Whole-cell proteome profiles of human benign and malignant prostate cell lines: RWPE-1, 22Rv1, LNCaP and PC3 (1 to 265 of 4249)

Total-cell lysates were compared across four widely used human prostate cell lines. RWPE-1 is a benign prostate epithelial line immortalized with human papillomavirus 18, here grown either in its usual keratinocyte serum-free medium or in the serum-containing MEM used for the other lines. 22Rv1 (from a primary tumour) and LNCaP (from a lymph node metastasis) express the androgen receptor. PC3, from a bone metastasis, lacks it. In this study, catalase levels and activity were higher in the androgen receptor-positive cancer lines than in RWPE-1, contrary to earlier reports of lower catalase in prostate tumours than in adjacent normal tissue.

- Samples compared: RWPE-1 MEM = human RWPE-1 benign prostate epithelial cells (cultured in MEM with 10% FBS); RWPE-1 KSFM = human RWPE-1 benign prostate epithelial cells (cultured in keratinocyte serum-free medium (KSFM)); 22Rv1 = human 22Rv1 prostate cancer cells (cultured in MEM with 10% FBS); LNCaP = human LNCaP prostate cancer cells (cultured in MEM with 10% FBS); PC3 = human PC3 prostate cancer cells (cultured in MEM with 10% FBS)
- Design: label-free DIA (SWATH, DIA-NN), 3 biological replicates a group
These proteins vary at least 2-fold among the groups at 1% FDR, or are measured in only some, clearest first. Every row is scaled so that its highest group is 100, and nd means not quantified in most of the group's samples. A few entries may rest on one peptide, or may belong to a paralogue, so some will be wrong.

| Symbol | Accession | Protein name | RWPE-1 MEM | RWPE-1 KSFM | 22Rv1 | LNCaP | PC3 |
| --- | --- | --- | --- | --- | --- | --- | --- |
| ANXA2 | P07355 | Annexin A2 | 98 | 100 | <1 | <1 | 83 |
| H1-4 | P10412 | Histone H1.4 | 80 | 100 | <1 | <1 | 2 |
| RPL22 | P35268 | Large ribosomal subunit protein eL22 | 100 | 86 | 66 | <1 | 84 |
| MAOA | P21397 | Amine oxidase [flavin-containing] A | 19 | 26 | 31 | 100 | <1 |
| FSCN1 | Q16658 | Fascin | 9 | 15 | 1 | <1 | 100 |
| PYGB | P11216 | Glycogen phosphorylase, brain form | 5 | 7 | 1 | 12 | 100 |
| PYGL | P06737 | Glycogen phosphorylase, liver form | 11 | 13 | 4 | 1 | 100 |
| S100A6 | P06703 | Protein S100-A6 | 12 | 12 | <1 | nd | 100 |
| VIM | P08670 | Vimentin | <1 | <1 | <1 | <1 | 100 |
| AHNAK | Q09666 | Neuroblast differentiation-associated protein AHNAK | 91 | 100 | 2 | 3 | 63 |
| STOM | P27105 | Stomatin | 86 | 100 | 11 | nd | <1 |
| CAPG | P40121 | Macrophage-capping protein | 77 | 82 | 5 | 2 | 100 |
| SFN | P31947 | 14-3-3 protein sigma | 100 | 90 | 10 | <1 | 18 |
| SCCPDH | Q8NBX0 | Saccharopine dehydrogenase-like oxidoreductase | 3 | 2 | 49 | 49 | 100 |
| GCLC | P48506 | Glutamate--cysteine ligase catalytic subunit | 78 | 100 | 11 | 3 | 10 |
| CAPN2 | P17655 | Calpain-2 catalytic subunit | 29 | 25 | 3 | 2 | 100 |
| AGR2 | O95994 | Anterior gradient protein 2 homolog | 25 | 18 | <1 | <1 | 100 |
| SLC7A5 | Q01650 | Large neutral amino acids transporter small subunit 1 | 83 | 100 | 16 | 2 | 8 |
| ANXA1 | P04083 | Annexin A1 | 100 | 92 | <1 | <1 | 24 |
| TACSTD2 | P09758 | Tumor-associated calcium signal transducer 2 | 100 | 25 | 2 | nd | 2 |
| PDCD4 | Q53EL6 | Programmed cell death protein 4 | 60 | 100 | 24 | 34 | 4 |
| ISG15 | P05161 | Ubiquitin-like protein ISG15 | 7 | 3 | 30 | 16 | 100 |
| PDLIM1 | O00151 | PDZ and LIM domain protein 1 | 100 | 86 | 5 | 5 | 80 |
| MARCKSL1 | P49006 | MARCKS-related protein | <1 | nd | 86 | 54 | 100 |
| S100A13 | Q99584 | Protein S100-A13 | 28 | 20 | 28 | 2 | 100 |
| ALDH1A3 | P47895 | Retinaldehyde dehydrogenase 3 | 29 | 11 | 3 | 3 | 100 |
| COL6A1 | P12109 | Collagen alpha-1(VI) chain | 1 | nd | 2 | 5 | 100 |
| OAS3 | Q9Y6K5 | 2'-5'-oligoadenylate synthase 3 | 12 | 10 | 2 | 9 | 100 |
| SORD | Q00796 | Sorbitol dehydrogenase | 8 | 12 | 21 | 100 | 6 |
| PLP2 | Q04941 | Proteolipid protein 2 | 78 | 80 | nd | 1 | 100 |
| SERPINB5 | P36952 | Serpin B5 | 99 | 100 | 2 | 5 | 60 |
| BCAM | P50895 | Basal cell adhesion molecule | 95 | 100 | 8 | 4 | 23 |
| RTN4 | Q9NQC3 | Reticulon-4 | 40 | 34 | 3 | 17 | 100 |
| GSTP1 | P09211 | Glutathione S-transferase P | 84 | 100 | 1 | <1 | 12 |
| HPGD | P15428 | 15-hydroxyprostaglandin dehydrogenase [NAD(+)] | 14 | 6 | 21 | 3 | 100 |
| VCL | P18206 | Vinculin | 15 | 13 | 6 | 14 | 100 |
| ZYX | Q15942 | Zyxin | 6 | 5 | 2 | 2 | 100 |
| PLEC | Q15149 | Plectin | 20 | 22 | 4 | 3 | 100 |
| TUBB3 | Q13509 | Tubulin beta-3 chain | 5 | 6 | 89 | 7 | 100 |
| TJP2 | Q9UDY2 | Tight junction protein 2 | 100 | 64 | 6 | 13 | 17 |
| CRIP2 | P52943 | Cysteine-rich protein 2 | 40 | 43 | 7 | 3 | 100 |
| PTGES | O14684 | Prostaglandin E synthase | 100 | 48 | nd | nd | 1 |
| ACTN1 | P12814 | Alpha-actinin-1 | 17 | 18 | 7 | 6 | 100 |
| FECH | P22830 | Ferrochelatase, mitochondrial | 5 | 5 | 44 | 100 | 16 |
| COTL1 | Q14019 | Coactosin-like protein | 52 | 56 | 5 | 16 | 100 |
| GAA | P10253 | Lysosomal alpha-glucosidase | 6 | 6 | 67 | 50 | 100 |
| LASP1 | Q14847 | LIM and SH3 domain protein 1 | 85 | 49 | 50 | 6 | 100 |
| CKMT1A | P12532 | Creatine kinase U-type, mitochondrial | 81 | 82 | 75 | 100 | 5 |
| FDFT1 | P37268 | Squalene synthase | 10 | 6 | 100 | 15 | 4 |
| GSN | P06396 | Gelsolin | 100 | 84 | 5 | 5 | 49 |
| DCXR | Q7Z4W1 | L-xylulose reductase | 14 | 19 | 44 | 100 | 6 |
| APOBEC3C | Q9NRW3 | DNA dC->dU-editing enzyme APOBEC-3C | 3 | 3 | nd | 2 | 100 |
| BDH1 | Q02338 | D-beta-hydroxybutyrate dehydrogenase, mitochondrial | 30 | 43 | 100 | 43 | 5 |
| PCK2 | Q16822 | Phosphoenolpyruvate carboxykinase [GTP], mitochondrial | 19 | 22 | 33 | 100 | 8 |
| RRAS | P10301 | Ras-related protein R-Ras | 44 | 56 | 4 | 20 | 100 |
| CAPS | Q13938 | Calcyphosin | 4 | 9 | nd | 3 | 100 |
| CRABP2 | P29373 | Cellular retinoic acid-binding protein 2 | 32 | 3 | 3 | nd | 100 |
| CD59 | P13987 | CD59 glycoprotein | 45 | 30 | 5 | 10 | 100 |
| PLPP1 | O14494 | Phospholipid phosphatase 1 | 5 | 4 | 100 | 80 | nd |
| HP1BP3 | Q5SSJ5 | Heterochromatin protein 1-binding protein 3 | 65 | 74 | 100 | 6 | 81 |
| GSTM3 | P21266 | Glutathione S-transferase Mu 3 | 6 | 10 | 18 | 100 | 51 |
| PDIA4 | P13667 | Protein disulfide-isomerase A4 | 7 | 13 | 100 | 23 | 40 |
| ALDH5A1 | P51649 | Succinate-semialdehyde dehydrogenase, mitochondrial | 3 | 4 | 100 | 51 | 39 |
| SLC3A2 | P08195 | Amino acid transporter heavy chain SLC3A2 | 85 | 100 | 19 | 11 | 10 |
| UAP1 | Q16222 | UDP-N-acetylhexosamine pyrophosphorylase | 6 | 6 | 11 | 100 | 18 |
| MYO6 | Q9UM54 | Unconventional myosin-VI | 25 | 12 | 44 | 100 | 8 |
| MB | P02144 | Myoglobin | 4 | nd | 86 | 100 | 8 |
| PDS5B | Q9NTI5 | Sister chromatid cohesion protein PDS5 homolog B | 85 | 100 | 6 | 93 | 45 |
| TM7SF2 | O76062 | Delta(14)-sterol reductase TM7SF2 | 5 | 6 | 67 | 100 | 75 |
| CYP51A1 | Q16850 | Lanosterol 14-alpha demethylase | 9 | 9 | 100 | 35 | 29 |
| SELENBP1 | Q13228 | Methanethiol oxidase | 8 | 8 | 21 | 100 | 40 |
| FLNA | P21333 | Filamin-A | 37 | 40 | 9 | 14 | 100 |
| HSD17B8 | Q92506 | (3R)-3-hydroxyacyl-CoA dehydrogenase | 20 | 27 | 38 | 100 | 7 |
| HSPB1 | P04792 | Heat shock protein beta-1 | 100 | 97 | 25 | 12 | 10 |
| ITGA3 | P26006 | Integrin alpha-3 | 17 | 10 | 2 | nd | 100 |
| P4HA1 | P13674 | Prolyl 4-hydroxylase subunit alpha-1 | 8 | 11 | 9 | 28 | 100 |
| CAV1 | Q03135 | Caveolin-1 | 94 | 100 | nd | nd | 6 |
| PYGM | P11217 | Glycogen phosphorylase, muscle form | 7 | 11 | 3 | 11 | 100 |
| EPHA2 | P29317 | Ephrin type-A receptor 2 | 20 | 37 | 6 | 3 | 100 |
| STEAP4 | Q687X5 | Metalloreductase STEAP4 | 100 | 64 | nd | 21 | 3 |
| GAMT | Q14353 | Guanidinoacetate N-methyltransferase | nd | 3 | 57 | 100 | 32 |
| PXN | P49023 | Paxillin | 18 | 18 | 6 | 7 | 100 |
| MANF | P55145 | Mesencephalic astrocyte-derived neurotrophic factor | 8 | 14 | 100 | 26 | 33 |
| NQO1 | P15559 | NAD(P)H dehydrogenase [quinone] 1 | 78 | 100 | 9 | 31 | 67 |
| OXCT1 | P55809 | Succinyl-CoA:3-ketoacid coenzyme A transferase 1, mitochondrial | 17 | 22 | 14 | 100 | 9 |
| PBLD | P30039 | Phenazine biosynthesis-like domain-containing protein | 4 | 4 | 100 | 4 | 4 |
| EHD1 | Q9H4M9 | EH domain-containing protein 1 | 68 | 62 | 18 | 10 | 100 |
| MSN | P26038 | Moesin | 25 | 30 | 6 | 10 | 100 |
| CAB39L | Q9H9S4 | Calcium-binding protein 39-like | 3 | nd | 6 | 100 | 7 |
| HSD11B2 | P80365 | 11-beta-hydroxysteroid dehydrogenase type 2 | 6 | 15 | 4 | 100 | nd |
| ITGA6 | P23229 | Integrin alpha-6 | 66 | 42 | 2 | 26 | 100 |
| ALDH2 | P05091 | Aldehyde dehydrogenase, mitochondrial | 79 | 86 | 9 | 100 | 5 |
| SLC16A3 | O15427 | Monocarboxylate transporter 4 | 29 | 28 | 3 | nd | 100 |
| PFKP | Q01813 | ATP-dependent 6-phosphofructokinase, platelet type | 76 | 70 | 9 | 39 | 100 |
| GNA13 | Q14344 | Guanine nucleotide-binding protein subunit alpha-13 | 90 | 100 | 58 | 8 | 90 |
| ARG2 | P78540 | Arginase-2, mitochondrial | 2 | 2 | 11 | 100 | 3 |
| FERMT2 | Q96AC1 | Fermitin family homolog 2 | 17 | 17 | 11 | 8 | 100 |
| MGMT | P16455 | Methylated-DNA--protein-cysteine methyltransferase | 81 | 100 | 9 | 31 | 18 |
| GLRX | P35754 | Glutaredoxin-1 | 19 | 19 | 4 | 12 | 100 |
| ACSL1 | P33121 | Long-chain-fatty-acid--CoA ligase 1 | 69 | 100 | 15 | 67 | 11 |
| ASS1 | P00966 | Argininosuccinate synthase | 100 | 96 | 1 | 4 | 4 |
| CKB | P12277 | Creatine kinase B-type | 15 | 23 | 100 | 96 | 2 |
| AKR1C3 | P42330 | Aldo-keto reductase family 1 member C3 | 17 | 18 | 100 | 6 | 39 |
| ITGB1 | P05556 | Integrin beta-1 | 23 | 20 | 7 | 22 | 100 |
| SELENOH | Q8IZQ5 | Selenoprotein H | 96 | 100 | 23 | 25 | 8 |
| PYCR1 | P32322 | Pyrroline-5-carboxylate reductase 1, mitochondrial | 9 | 13 | 33 | 100 | 24 |
| RPL22L1 | Q6P5R6 | Ribosomal protein eL22-like | 2 | 2 | 33 | 100 | 11 |
| ITGA2 | P17301 | Integrin alpha-2 | 28 | 4 | 13 | 16 | 100 |
| GHITM | Q9H3K2 | Growth hormone-inducible transmembrane protein | 76 | 100 | 47 | 58 | 8 |
| EGFR | P00533 | Epidermal growth factor receptor | 78 | 100 | 12 | 14 | 15 |
| DECR2 | Q9NUI1 | Peroxisomal 2,4-dienoyl-CoA reductase [(3E)-enoyl-CoA-producing] | 11 | 14 | 100 | 67 | 13 |
| FKBP5 | Q13451 | Peptidyl-prolyl cis-trans isomerase FKBP5 | 74 | 100 | 66 | 88 | 8 |
| KRT19 | P08727 | Keratin, type I cytoskeletal 19 | 65 | 56 | 4 | 7 | 100 |
| MMAB | Q96EY8 | Corrinoid adenosyltransferase MMAB | 67 | 77 | 100 | 73 | 12 |
| MAP2 | P11137 | Microtubule-associated protein 2 | 100 | 88 | 20 | 8 | 5 |
| CRIP1 | P50238 | Cysteine-rich protein 1 | nd | 4 | 97 | nd | 100 |
| SLC25A35 | Q3KQZ1 | Solute carrier family 25 member 35 | 73 | 92 | 67 | 100 | 8 |
| CTSC | P53634 | Dipeptidyl peptidase 1 | 40 | 45 | 3 | nd | 100 |
| EPPK1 | P58107 | Epiplakin | 54 | 100 | 9 | 15 | 8 |
| ASAH1 | Q13510 | Acid ceramidase | 9 | 9 | 25 | 100 | 31 |
| MTARC2 | Q969Z3 | Mitochondrial amidoxime reducing component 2 | 19 | 23 | 10 | 100 | 52 |
| NCEH1 | Q6PIU2 | Neutral cholesterol ester hydrolase 1 | 37 | 28 | 10 | 8 | 100 |
| CAST | P20810 | Calpastatin | 100 | 78 | 6 | 6 | 25 |
| FAM83H | Q6ZRV2 | Protein FAM83H | 91 | 100 | 12 | 7 | 19 |
| SIAE | Q9HAT2 | Sialate O-acetylesterase | 7 | 8 | 24 | 100 | 27 |
| TAPBP | O15533 | Tapasin | 67 | 37 | 9 | 11 | 100 |
| DPYSL5 | Q9BPU6 | Dihydropyrimidinase-related protein 5 | 58 | 100 | 9 | 7 | 23 |
| HTRA1 | Q92743 | Serine protease HTRA1 | 100 | 93 | 4 | nd | 9 |
| MGST1 | P10620 | Microsomal glutathione S-transferase 1 | 83 | 100 | 9 | 36 | 26 |
| S100A11 | P31949 | Protein S100-A11 | 100 | 79 | 9 | 43 | 68 |
| GLUL | P15104 | Glutamine synthetase | 100 | 85 | 22 | 10 | 30 |
| DPYSL2 | Q16555 | Dihydropyrimidinase-related protein 2 | 15 | 19 | 100 | 12 | 46 |
| S100A10 | P60903 | Protein S100-A10 | 90 | 100 | 2 | nd | 96 |
| ISYNA1 | Q9NPH2 | Inositol-3-phosphate synthase 1 | 12 | 22 | 100 | 9 | 30 |
| NIPSNAP1 | Q9BPW8 | Protein NipSnap homolog 1 | 12 | 15 | 88 | 100 | 42 |
| AP1M2 | Q9Y6Q5 | AP-1 complex subunit mu-2 | 27 | 20 | 100 | 87 | 7 |
| BASP1 | P80723 | Brain acid soluble protein 1 | 100 | 98 | 8 | nd | 63 |
| CBR3 | O75828 | Carbonyl reductase [NADPH] 3 | 13 | 13 | 16 | 6 | 100 |
| MAGED2 | Q9UNF1 | Melanoma-associated antigen D2 | 15 | 9 | 100 | 35 | 66 |
| MYO1B | O43795 | Unconventional myosin-Ib | 100 | 72 | 13 | 9 | 72 |
| PBK | Q96KB5 | Lymphokine-activated killer T-cell-originated protein kinase | 8 | 21 | 100 | 48 | 33 |
| DPP4 | P27487 | Dipeptidyl peptidase 4 | 12 | 6 | 100 | nd | 53 |
| PODXL | O00592 | Podocalyxin | 11 | 11 | 64 | 30 | 100 |
| MYO3B | Q8WXR4 | Myosin-IIIb | 100 | 76 | 10 | 7 | 88 |
| CDCP1 | Q9H5V8 | CUB domain-containing protein 1 | 38 | 20 | 9 | 34 | 100 |
| TP53I3 | Q53FA7 | Quinone oxidoreductase PIG3 | 85 | 100 | 8 | 44 | 86 |
| EPHB3 | P54753 | Ephrin type-B receptor 3 | 21 | 16 | 100 | 9 | 17 |
| CORO1C | Q9ULV4 | Coronin-1C | 63 | 60 | 28 | 10 | 100 |
| DSP | P15924 | Desmoplakin | 82 | 100 | 7 | 9 | 14 |
| DPP7 | Q9UHL4 | Dipeptidyl peptidase 2 | 15 | 13 | 70 | 100 | 18 |
| FADS2 | O95864 | Acyl-CoA 6-desaturase | 22 | 13 | 32 | 75 | 100 |
| SPTBN1 | Q01082 | Spectrin beta chain, non-erythrocytic 1 | 53 | 68 | 18 | 15 | 100 |
| STEAP2 | Q8NFT2 | Metalloreductase STEAP2 | nd | nd | 36 | 100 | 6 |
| NUDT19 | A8MXV4 | Acyl-coenzyme A diphosphatase NUDT19 | 25 | 29 | 41 | 100 | 11 |
| ALDH6A1 | Q02252 | Methylmalonate-semialdehyde/malonate-semialdehyde dehydrogenase [acylating], mitochondrial | 14 | 20 | 59 | 100 | 11 |
| LMNA | P02545 | Prelamin-A/C | 100 | 96 | 32 | 13 | 66 |
| IGF2BP3 | O00425 | Insulin-like growth factor 2 mRNA-binding protein 3 | 78 | 100 | 47 | 6 | 21 |
| CRYL1 | Q9Y2S2 | Lambda-crystallin homolog | 10 | 9 | 30 | 100 | 78 |
| DBN1 | Q16643 | Drebrin | 21 | 29 | 30 | 10 | 100 |
| LYPLA1 | O75608 | Acyl-protein thioesterase 1 | 58 | 68 | 86 | 100 | 13 |
| TRPC4/TRPC5 | Q9UBN4 | Short transient receptor potential channel 4 | 53 | 100 | 41 | 62 | 3 |
| CNDP2 | Q96KP4 | Cytosolic non-specific dipeptidase | 21 | 20 | 24 | 100 | 12 |
| CBR4 | Q8N4T8 | 3-oxoacyl-[acyl-carrier-protein] reductase | 20 | 23 | 36 | 100 | 9 |
| SEPTIN10 | Q9P0V9 | Septin-10 | 73 | 76 | 7 | 12 | 100 |
| CMBL | Q96DG6 | Carboxymethylenebutenolidase homolog | 12 | 23 | 26 | 100 | 57 |
| TPX2 | Q9ULW0 | Targeting protein for Xklp2 | 53 | 100 | 26 | 11 | 63 |
| PLS3 | P13797 | Plastin-3 | 59 | 54 | 26 | 13 | 100 |
| ME1 | P48163 | NADP-dependent malic enzyme | 29 | 43 | 9 | 55 | 100 |
| ECHDC1 | Q9NTX5 | Ethylmalonyl-CoA decarboxylase | 84 | 100 | 10 | nd | 22 |
| KLK3 | P07288 | Prostate-specific antigen | nd | nd | 7 | 100 | nd |
| HLA-B | P01889 | HLA class I histocompatibility antigen, B alpha chain | 58 | 13 | nd | 6 | 100 |
| SLC12A2 | P55011 | Solute carrier family 12 member 2 | 13 | 12 | 15 | 24 | 100 |
| TWF2 | Q6IBS0 | Twinfilin-2 | 14 | 14 | 18 | 11 | 100 |
| LMO7 | Q8WWI1 | LIM domain only protein 7 | 31 | 19 | 11 | 13 | 100 |
| AUH | Q13825 | Methylglutaconyl-CoA hydratase, mitochondrial | 64 | 70 | 63 | 100 | 3 |
| GRN | P28799 | Progranulin | 57 | 24 | 19 | 10 | 100 |
| RAB3B | P20337 | Ras-related protein Rab-3B | 3 | nd | 43 | 100 | nd |
| CYB5A | P00167 | Cytochrome b5 | 10 | 10 | 30 | 100 | 25 |
| ST3GAL1 | Q11201 | CMP-N-acetylneuraminate-beta-galactosamide-alpha-2,3-sialyltransferase 1 | 10 | 7 | 100 | 61 | 79 |
| LARS2 | Q15031 | Leucine--tRNA ligase, mitochondrial | 14 | 19 | 100 | 85 | 48 |
| ANXA8 | P13928 | Annexin A8 | 99 | 100 | 2 | 2 | nd |
| GLUD1 | P00367 | Glutamate dehydrogenase 1, mitochondrial | 87 | 100 | 48 | 65 | 13 |
| NAAA | Q02083 | N-acylethanolamine-hydrolyzing acid amidase | 10 | 9 | 31 | 100 | 12 |
| NHERF2 | Q15599 | Na(+)/H(+) exchange regulatory cofactor NHE-RF2 | 8 | 13 | 25 | 34 | 100 |
| MEAK7 | Q6P9B6 | MTOR-associated protein MEAK7 | 100 | 74 | 10 | 10 | 21 |
| HPCAL1 | P37235 | Hippocalcin-like protein 1 | 14 | 16 | 16 | 12 | 100 |
| ASMTL | O95671 | Probable bifunctional dTTP/UTP pyrophosphatase/methyltransferase protein | 11 | 14 | 100 | 77 | 26 |
| DUSP23 | Q9BVJ7 | Dual specificity protein phosphatase 23 | 46 | 37 | 100 | 63 | 8 |
| PLGRKT | Q9HBL7 | Plasminogen receptor (KT) | 9 | 8 | 52 | 100 | 10 |
| ACOT1 | Q86TX2 | Acyl-coenzyme A thioesterase 1 | 14 | 18 | 33 | 100 | 55 |
| SH3BGRL3 | Q9H299 | SH3 domain-binding glutamic acid-rich-like protein 3 | 21 | 13 | 16 | 6 | 100 |
| MCCC2 | Q9HCC0 | Methylcrotonoyl-CoA carboxylase beta chain, mitochondrial | 52 | 57 | 100 | nd | 13 |
| PRKAR1A | P10644 | cAMP-dependent protein kinase type I-alpha regulatory subunit | 17 | 13 | 26 | 20 | 100 |
| CAP2 | P40123 | Adenylyl cyclase-associated protein 2 | 10 | 11 | 20 | 82 | 100 |
| RDH11 | Q8TC12 | Retinol dehydrogenase 11 | 13 | 15 | 68 | 100 | 35 |
| SQOR | Q9Y6N5 | Sulfide:quinone oxidoreductase, mitochondrial | 100 | 73 | 12 | 22 | 72 |
| FLNB | O75369 | Filamin-B | 17 | 16 | 52 | 23 | 100 |
| ERO1A | Q96HE7 | ERO1-like protein alpha | 41 | 39 | 11 | 21 | 100 |
| P3H1 | Q32P28 | Prolyl 3-hydroxylase 1 | 9 | 13 | 14 | 25 | 100 |
| DHCR24 | Q15392 | Delta(24)-sterol reductase | 80 | 100 | 25 | 46 | 15 |
| SLC43A3 | Q8NBI5 | Equilibrative nucleobase transporter 1 | 85 | 100 | 9 | nd | 23 |
| ADGRE5 | P48960 | Adhesion G protein-coupled receptor E5 | 8 | 11 | 8 | 14 | 100 |
| NNMT | P40261 | Nicotinamide N-methyltransferase | 64 | 100 | nd | nd | 6 |
| ARHGAP29 | Q52LW3 | Rho GTPase-activating protein 29 | 7 | 5 | 4 | 4 | 100 |
| ECI1 | P42126 | Enoyl-CoA delta isomerase 1, mitochondrial | 27 | 32 | 45 | 100 | 14 |
| NT5DC2 | Q9H857 | 5'-nucleotidase domain-containing protein 2 | 12 | 13 | 100 | 94 | 64 |
| RANBP17 | Q9H2T7 | Ran-binding protein 17 | 21 | 28 | 33 | 100 | 9 |
| NUDT8 | Q8WV74 | Mitochondrial coenzyme A diphosphatase NUDT8 | 9 | 15 | 31 | 100 | 72 |
| SPTAN1 | Q13813 | Spectrin alpha chain, non-erythrocytic 1 | 72 | 82 | 19 | 16 | 100 |
| DDAH2 | O95865 | Putative hydrolase DDAH2 | 12 | 12 | 62 | 19 | 100 |
| GNAI2 | P04899 | Guanine nucleotide-binding protein G(i) subunit alpha-2 | 33 | 35 | 83 | 12 | 100 |
| SPAG9 | O60271 | C-Jun-amino-terminal kinase-interacting protein 4 | 21 | 17 | 20 | 14 | 100 |
| FABP4 | P15090 | Fatty acid-binding protein, adipocyte | 3 | nd | nd | nd | 100 |
| HSP90B1 | P14625 | Endoplasmin | 17 | 33 | 100 | 25 | 44 |
| MACROH2A1 | O75367 | Core histone macro-H2A.1 | 73 | 100 | 13 | 20 | 11 |
| ASPH | Q12797 | Aspartyl/asparaginyl beta-hydroxylase | 31 | 31 | 21 | 13 | 100 |
| NUCKS1 | Q9H1E3 | Nuclear ubiquitous casein and cyclin-dependent kinase substrate 1 | 73 | 100 | 29 | 4 | 23 |
| MX1 | P20591 | Interferon-induced GTP-binding protein Mx1 | 4 | nd | nd | nd | 100 |
| H3-7 | Q5TEC6 | Histone H3-7 | 61 | 100 | 12 | 8 | 16 |
| MVD | P53602 | Diphosphomevalonate decarboxylase | 82 | 92 | 100 | 14 | 48 |
| IFITM3 | Q01628 | Interferon-induced transmembrane protein 3 | 28 | 27 | 5 | 8 | 100 |
| SDSL | Q96GA7 | Serine dehydratase-like | 13 | 10 | 100 | 80 | 26 |
| ACP6 | Q9NPH0 | Lysophosphatidic acid phosphatase type 6 | 9 | 12 | 20 | 35 | 100 |
| SMAP2 | Q8WU79 | Stromal membrane-associated protein 2 | 13 | 13 | 25 | 52 | 100 |
| MAPK13 | O15264 | Mitogen-activated protein kinase 13 | 100 | 99 | 9 | nd | 50 |
| GSTK1 | Q9Y2Q3 | Glutathione S-transferase kappa 1 | 15 | 15 | 29 | 25 | 100 |
| LAMA5 | O15230 | Laminin subunit alpha-5 | 42 | 100 | 6 | 8 | 61 |
| NIBAN2 | Q96TA1 | Protein Niban 2 | 100 | 78 | 17 | 34 | 47 |
| SEPTIN3 | Q9UH03 | Neuronal-specific septin-3 | nd | nd | 46 | 100 | 4 |
| RAD50 | Q92878 | DNA repair protein RAD50 | 87 | 100 | 13 | 73 | 28 |
| CRELD1 | Q96HD1 | Protein disulfide isomerase CRELD1 | 8 | 9 | 100 | 40 | 48 |
| DHODH | Q02127 | Dihydroorotate dehydrogenase (quinone), mitochondrial | 20 | 26 | 33 | 100 | 10 |
| SH3BGRL | O75368 | Adapter SH3BGRL | 17 | 18 | 9 | 32 | 100 |
| STAT1 | P42224 | Signal transducer and activator of transcription 1-alpha/beta | 23 | 16 | 17 | 21 | 100 |
| HLA-A | P04439 | HLA class I histocompatibility antigen, A alpha chain | 87 | 32 | 4 | 8 | 100 |
| BPHL | Q86WA6 | Serine hydrolase BPHL | 10 | 11 | 64 | 100 | 30 |
| AAMDC | Q9H7C9 | Mth938 domain-containing protein | 39 | 37 | 9 | 58 | 100 |
| SERPINB6 | P35237 | Serpin B6 | 16 | 17 | 79 | 99 | 100 |
| LXN | Q9BS40 | Latexin | 13 | 12 | 26 | nd | 100 |
| DDT | P30046 | D-dopachrome decarboxylase | 12 | 15 | 63 | 100 | 26 |
| HTATIP2 | Q9BUP3 | Protein HTATIP2 | 100 | 96 | 12 | nd | 32 |
| MAP2K6 | P52564 | Dual specificity mitogen-activated protein kinase kinase 6 | 8 | 11 | 27 | 48 | 100 |
| IGF2BP2 | Q9Y6M1 | Insulin-like growth factor 2 mRNA-binding protein 2 | 75 | 100 | 22 | 7 | 90 |
| ALDH3A2 | P51648 | Aldehyde dehydrogenase family 3 member A2 | 31 | 34 | 100 | 14 | 50 |
| BAG3 | O95817 | BAG family molecular chaperone regulator 3 | 100 | 59 | 15 | 16 | 35 |
| CDK5 | Q00535 | Cyclin-dependent kinase 5 | 15 | 16 | 87 | 71 | 100 |
| G6PD | P11413 | Glucose-6-phosphate 1-dehydrogenase | 37 | 44 | 15 | 33 | 100 |
| TUBA1A | Q71U36 | Tubulin alpha-1A chain | 4 | 10 | 13 | 3 | 100 |
| SLC35F2 | Q8IXU6 | Solute carrier family 35 member F2 | 17 | 18 | 7 | 20 | 100 |
| ARHGDIB | P52566 | Rho GDP-dissociation inhibitor 2 | 92 | 100 | nd | nd | 6 |
| CRABP1 | P29762 | Cellular retinoic acid-binding protein 1 | nd | nd | 3 | nd | 100 |
| CYBRD1 | Q53TN4 | Plasma membrane ascorbate-dependent reductase CYBRD1 | 100 | 91 | nd | nd | 6 |
| TPP2 | P29144 | Tripeptidyl-peptidase 2 | 43 | 59 | 100 | 16 | 49 |
| ABHD11 | Q8NFV4 | sn-1-specific diacylglycerol lipase ABHD11 | 14 | 16 | 79 | 100 | 36 |
| UTRN | P46939 | Utrophin | 13 | 18 | 17 | 95 | 100 |
| PLIN3 | O60664 | Perilipin-3 | 39 | 36 | 14 | 32 | 100 |
| MAP1B | P46821 | Microtubule-associated protein 1B | 13 | 8 | 100 | 56 | 82 |
| PXMP2 | Q9NR77 | Peroxisomal membrane protein 2 | 21 | 18 | 100 | 17 | 13 |
| DDAH1 | O94760 | N(G),N(G)-dimethylarginine dimethylaminohydrolase 1 | 15 | 18 | 100 | 65 | 40 |
| SURF1 | Q15526 | Surfeit locus protein 1 | 79 | 95 | 88 | 100 | 9 |
| GDAP1 | Q8TB36 | Ganglioside-induced differentiation-associated protein 1 | 14 | 14 | 100 | 53 | 81 |
| LIMCH1 | Q9UPQ0 | LIM and calponin homology domains-containing protein 1 | 31 | 35 | 26 | 100 | 10 |
| SDF4 | Q9BRK5 | 45 kDa calcium-binding protein | 19 | 12 | 41 | 79 | 100 |
| IQGAP1 | P46940 | Ras GTPase-activating-like protein IQGAP1 | 100 | 98 | 19 | 20 | 63 |
| DGKA | P23743 | Diacylglycerol kinase alpha | 93 | 100 | 10 | 12 | 74 |

Vimentin, fascin and both glycogen phosphorylases peak in PC3, in line with its mesenchymal-like, androgen receptor-negative character, and interferon-stimulated proteins such as ISG15 and OAS3 are also highest there. The androgen-responsive enzymes MAOA and sorbitol dehydrogenase peak in LNCaP. Basal or squamous-type epithelial proteins such as 14-3-3 sigma, TACSTD2, annexin A1 and serpin B5 are highest in RWPE-1, while annexins A1 and A2 are barely detected in 22Rv1 and LNCaP.